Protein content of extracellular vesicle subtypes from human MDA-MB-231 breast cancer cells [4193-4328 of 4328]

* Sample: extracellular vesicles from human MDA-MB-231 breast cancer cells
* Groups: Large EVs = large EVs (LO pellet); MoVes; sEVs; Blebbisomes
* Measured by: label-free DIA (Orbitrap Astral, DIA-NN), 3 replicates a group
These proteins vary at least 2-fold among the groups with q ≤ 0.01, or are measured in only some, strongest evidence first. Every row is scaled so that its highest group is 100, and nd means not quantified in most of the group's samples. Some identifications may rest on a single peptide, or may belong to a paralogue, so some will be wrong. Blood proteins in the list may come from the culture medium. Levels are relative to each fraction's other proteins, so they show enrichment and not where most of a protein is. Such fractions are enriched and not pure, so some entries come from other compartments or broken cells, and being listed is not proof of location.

* RAPGEF6 — Large EVs = 43, MoVes = 73, sEVs = 60, Blebbisomes = 100
* TACC1 — Large EVs = 66, MoVes = 54, sEVs = 44, Blebbisomes = 100
* DDX60 — Large EVs = 39, MoVes = 79, sEVs = 100, Blebbisomes = 81
* MARVELD2 — Large EVs = nd, MoVes = 66, sEVs = 100, Blebbisomes = 46
* IFT52 — Large EVs = nd, MoVes = nd, sEVs = 100, Blebbisomes = 45
* ARMC8 — Large EVs = 50, MoVes = 57, sEVs = 100, Blebbisomes = 80
* PDXK — Large EVs = 47, MoVes = 57, sEVs = 100, Blebbisomes = 60
* NAT10 — Large EVs = 59, MoVes = 48, sEVs = 100, Blebbisomes = 74
* NOMO1 — Large EVs = 100, MoVes = nd, sEVs = nd, Blebbisomes = 40
* RASA2 — Large EVs = 39, MoVes = 100, sEVs = 63, Blebbisomes = 47
* WDR45B — Large EVs = 58, MoVes = 44, sEVs = 100, Blebbisomes = 75
* SLC47A1 — Large EVs = 100, MoVes = 48, sEVs = 42, Blebbisomes = 52
* ZDHHC18 — Large EVs = 59, MoVes = 47, sEVs = 100, Blebbisomes = 58
* GPHN — Large EVs = 70, MoVes = 100, sEVs = 50, Blebbisomes = 100
* ZFYVE28 — Large EVs = 100, MoVes = 39, sEVs = 69, Blebbisomes = 51
* AP5S1 — Large EVs = 59, MoVes = 44, sEVs = 61, Blebbisomes = 100
* CLDN2 — Large EVs = nd, MoVes = nd, sEVs = 100, Blebbisomes = 43
* ATP5MJ — Large EVs = 43, MoVes = 100, sEVs = nd, Blebbisomes = 72
* RAVER1 — Large EVs = nd, MoVes = 46, sEVs = 100, Blebbisomes = 85
* GBP1 — Large EVs = 65, MoVes = 100, sEVs = 46, Blebbisomes = 77
* ATL1 — Large EVs = 79, MoVes = 71, sEVs = 42, Blebbisomes = 100
* RAB27B — Large EVs = 55, MoVes = 100, sEVs = 63, Blebbisomes = 47
* NUDCD3 — Large EVs = 49, MoVes = 77, sEVs = 48, Blebbisomes = 100
* TBC1D10A — Large EVs = 49, MoVes = 100, sEVs = 84, Blebbisomes = 62
* COG3 — Large EVs = 54, MoVes = 44, sEVs = 100, Blebbisomes = 65
* UROD — Large EVs = 100, MoVes = 49, sEVs = 62, Blebbisomes = 56
* SPG11 — Large EVs = nd, MoVes = 42, sEVs = 100, Blebbisomes = 59
* MGRN1 — Large EVs = 50, MoVes = 45, sEVs = 100, Blebbisomes = 57
* GTF2H4 — Large EVs = nd, MoVes = 47, sEVs = 100, Blebbisomes = 57
* PPP2CB — Large EVs = 64, MoVes = 46, sEVs = 100, Blebbisomes = 54
* KPNA1 — Large EVs = 42, MoVes = 59, sEVs = 72, Blebbisomes = 100
* NAA50 — Large EVs = 47, MoVes = 75, sEVs = 100, Blebbisomes = 92
* PDE8A — Large EVs = 50, MoVes = 55, sEVs = 100, Blebbisomes = 42
* METTL2B — Large EVs = nd, MoVes = 47, sEVs = 83, Blebbisomes = 100
* WAPL — Large EVs = nd, MoVes = 42, sEVs = 100, Blebbisomes = 61
* TTI2 — Large EVs = 57, MoVes = 59, sEVs = 49, Blebbisomes = 100
* EPB41L4B — Large EVs = nd, MoVes = 100, sEVs = 94, Blebbisomes = 42
* EXOSC2 — Large EVs = 56, MoVes = 48, sEVs = 100, Blebbisomes = 85
* NUDT4 — Large EVs = 44, MoVes = 85, sEVs = 100, Blebbisomes = 88
* FBXW11 — Large EVs = 100, MoVes = 67, sEVs = 61, Blebbisomes = 46
* DDX19A — Large EVs = 46, MoVes = 59, sEVs = 100, Blebbisomes = 74
* PKMYT1 — Large EVs = 100, MoVes = 74, sEVs = nd, Blebbisomes = 48
* POLR3C — Large EVs = 47, MoVes = 77, sEVs = 92, Blebbisomes = 100
* DENND10P1 — Large EVs = 50, MoVes = 76, sEVs = 100, Blebbisomes = 79
* SLC46A1 — Large EVs = 100, MoVes = 51, sEVs = 63, Blebbisomes = 49
* PRXL2B — Large EVs = nd, MoVes = 100, sEVs = 98, Blebbisomes = 47
* YPEL5 — Large EVs = 41, MoVes = 44, sEVs = 100, Blebbisomes = 63
* B9D1 — Large EVs = nd, MoVes = 100, sEVs = 48, Blebbisomes = 63
* WDR47 — Large EVs = 43, MoVes = 66, sEVs = 100, Blebbisomes = 82
* RILPL1 — Large EVs = 68, MoVes = 100, sEVs = 42, Blebbisomes = 73
* MIEN1 — Large EVs = 81, MoVes = 100, sEVs = 46, Blebbisomes = 92
* WDHD1 — Large EVs = 61, MoVes = 68, sEVs = 100, Blebbisomes = 49
* ELOVL6 — Large EVs = nd, MoVes = 100, sEVs = nd, Blebbisomes = 43
* RNGTT — Large EVs = nd, MoVes = 47, sEVs = 100, Blebbisomes = 43
* UBQLN4 — Large EVs = 100, MoVes = 42, sEVs = 64, Blebbisomes = 48
* MIA2 — Large EVs = 94, MoVes = 47, sEVs = 50, Blebbisomes = 100
* LLGL2 — Large EVs = 100, MoVes = 68, sEVs = 90, Blebbisomes = 49
* MAP2K1 — Large EVs = 48, MoVes = 48, sEVs = 100, Blebbisomes = 47
* MICOS10 — Large EVs = 43, MoVes = 100, sEVs = nd, Blebbisomes = 87
* MYL6B — Large EVs = 61, MoVes = 93, sEVs = 48, Blebbisomes = 100
* ANK1 — Large EVs = 91, MoVes = 44, sEVs = 100, Blebbisomes = 64
* MTMR6 — Large EVs = 72, MoVes = 47, sEVs = 100, Blebbisomes = 68
* PFKFB2 — Large EVs = 49, MoVes = 71, sEVs = 100, Blebbisomes = 93
* DHRS11 — Large EVs = 49, MoVes = 75, sEVs = 100, Blebbisomes = 67
* TSC22D1 — Large EVs = nd, MoVes = 73, sEVs = 100, Blebbisomes = 49
* VPS35L — Large EVs = 46, MoVes = 66, sEVs = 100, Blebbisomes = 51
* CDK16 — Large EVs = 66, MoVes = 68, sEVs = 100, Blebbisomes = 50
* ARHGEF11 — Large EVs = 71, MoVes = 100, sEVs = 45, Blebbisomes = 98
* MAP3K4 — Large EVs = nd, MoVes = 51, sEVs = 100, Blebbisomes = 47
* SLC9A1 — Large EVs = 100, MoVes = 49, sEVs = 96, Blebbisomes = 55
* WDFY3 — Large EVs = 100, MoVes = 54, sEVs = 85, Blebbisomes = 44
* Mgu — Large EVs = nd, MoVes = nd, sEVs = 100, Blebbisomes = 47
* RNF121 — Large EVs = 46, MoVes = 100, sEVs = nd, Blebbisomes = 44
* MTERF1 — Large EVs = nd, MoVes = 100, sEVs = nd, Blebbisomes = 49
* MGLL — Large EVs = nd, MoVes = 100, sEVs = 82, Blebbisomes = 47
* CASKIN2 — Large EVs = nd, MoVes = 88, sEVs = 100, Blebbisomes = 44
* CHST10 — Large EVs = nd, MoVes = 100, sEVs = 45, Blebbisomes = nd
* UBE4B — Large EVs = 46, MoVes = 78, sEVs = 100, Blebbisomes = 82
* HKDC1 — Large EVs = 96, MoVes = 80, sEVs = 43, Blebbisomes = 100
* CCS — Large EVs = 100, MoVes = 83, sEVs = 46, Blebbisomes = 74
* TAOK3 — Large EVs = 46, MoVes = 86, sEVs = 100, Blebbisomes = 70
* ARHGAP17 — Large EVs = 45, MoVes = 76, sEVs = 100, Blebbisomes = 67
* TYMS — Large EVs = 47, MoVes = 79, sEVs = 95, Blebbisomes = 100
* CPSF3 — Large EVs = 46, MoVes = 52, sEVs = 100, Blebbisomes = 56
* CEP97 — Large EVs = 48, MoVes = 73, sEVs = 60, Blebbisomes = 100
* RNASEH2A — Large EVs = 100, MoVes = 53, sEVs = 80, Blebbisomes = 45
* RND3 — Large EVs = 100, MoVes = 73, sEVs = 89, Blebbisomes = 48
* PSMG3 — Large EVs = 52, MoVes = 72, sEVs = 48, Blebbisomes = 100
* TCP11L1 — Large EVs = nd, MoVes = 73, sEVs = 47, Blebbisomes = 100
* C8orf33 — Large EVs = nd, MoVes = 46, sEVs = 100, Blebbisomes = 68
* DYNLL1 — Large EVs = 47, MoVes = 64, sEVs = 59, Blebbisomes = 100
* BIRC2 — Large EVs = 65, MoVes = 75, sEVs = 48, Blebbisomes = 100
* LZTR1 — Large EVs = 85, MoVes = 100, sEVs = 47, Blebbisomes = 60
* OSBP2 — Large EVs = nd, MoVes = 55, sEVs = 46, Blebbisomes = 100
* ATAD2 — Large EVs = 69, MoVes = 62, sEVs = 100, Blebbisomes = 47
* PDXP — Large EVs = 100, MoVes = 61, sEVs = 49, Blebbisomes = 51
* ITPA — Large EVs = 100, MoVes = 67, sEVs = 45, Blebbisomes = 68
* MYO5C — Large EVs = 92, MoVes = 49, sEVs = 100, Blebbisomes = 72
* CCDC22 — Large EVs = 62, MoVes = 64, sEVs = 100, Blebbisomes = 48
* MLF1 — Large EVs = nd, MoVes = nd, sEVs = 100, Blebbisomes = 48
* PIGG — Large EVs = 75, MoVes = 100, sEVs = nd, Blebbisomes = 49
* F8A1 — Large EVs = 72, MoVes = 100, sEVs = 47, Blebbisomes = 56
* ROBO4 — Large EVs = nd, MoVes = 49, sEVs = 100, Blebbisomes = 55
* TECPR1 — Large EVs = nd, MoVes = 92, sEVs = 49, Blebbisomes = 100
* NSUN5 — Large EVs = 49, MoVes = 100, sEVs = 46, Blebbisomes = 75
* SLC12A6 — Large EVs = 72, MoVes = 100, sEVs = 47, Blebbisomes = 50
* NFIC — Large EVs = nd, MoVes = 48, sEVs = 100, Blebbisomes = 62
* CKB — Large EVs = 66, MoVes = 86, sEVs = 100, Blebbisomes = 50
* SKIC8 — Large EVs = 74, MoVes = 49, sEVs = 100, Blebbisomes = 61
* GCA — Large EVs = 70, MoVes = 49, sEVs = 100, Blebbisomes = 74
* AKAP13 — Large EVs = nd, MoVes = 100, sEVs = 50, Blebbisomes = 88
* DVL1 — Large EVs = nd, MoVes = 93, sEVs = 100, Blebbisomes = 50
* PPM1F — Large EVs = 100, MoVes = 74, sEVs = 50, Blebbisomes = 77
* KIRREL3 — Large EVs = 79, MoVes = 100, sEVs = nd, Blebbisomes = 50
* EML3 — Large EVs = nd, MoVes = 61, sEVs = 100, Blebbisomes = 49
* COX18 — Large EVs = 52, MoVes = 100, sEVs = nd, Blebbisomes = 73
* GNB4 — Large EVs = 100, MoVes = 69, sEVs = 50, Blebbisomes = 82
* DNAH6 — Large EVs = nd, MoVes = 59, sEVs = 100, Blebbisomes = nd
* PABPC3 — Large EVs = nd, MoVes = nd, sEVs = 54, Blebbisomes = 100
* NAGPA — Large EVs = 54, MoVes = 100, sEVs = 50, Blebbisomes = 86
* RPS26 — Large EVs = nd, MoVes = 53, sEVs = 100, Blebbisomes = 69
* COX6A1 — Large EVs = nd, MoVes = 58, sEVs = nd, Blebbisomes = 100
* EMC10 — Large EVs = 77, MoVes = 100, sEVs = nd, Blebbisomes = 57
* LCAT — Large EVs = 80, MoVes = nd, sEVs = 100, Blebbisomes = nd
* SDHAF2 — Large EVs = nd, MoVes = 100, sEVs = nd, Blebbisomes = 62
* PARL — Large EVs = 66, MoVes = 100, sEVs = nd, Blebbisomes = 74
* PISD — Large EVs = 72, MoVes = 100, sEVs = nd, Blebbisomes = 67
* UQCC3 — Large EVs = nd, MoVes = 92, sEVs = nd, Blebbisomes = 100
* SNRPA — Large EVs = 93, MoVes = nd, sEVs = 100, Blebbisomes = 65
* PXMP2 — Large EVs = 82, MoVes = 100, sEVs = nd, Blebbisomes = 74
* TMA7B — Large EVs = nd, MoVes = 100, sEVs = 94, Blebbisomes = 81
* SLC6A11 — Large EVs = 96, MoVes = 100, sEVs = nd, Blebbisomes = nd
* MRPL52 — Large EVs = nd, MoVes = 100, sEVs = nd, Blebbisomes = 80
* MORN1 — Large EVs = nd, MoVes = 100, sEVs = nd, Blebbisomes = nd
* GP1BB — Large EVs = nd, MoVes = nd, sEVs = 100, Blebbisomes = nd
* MCC — Large EVs = 100, MoVes = nd, sEVs = nd, Blebbisomes = nd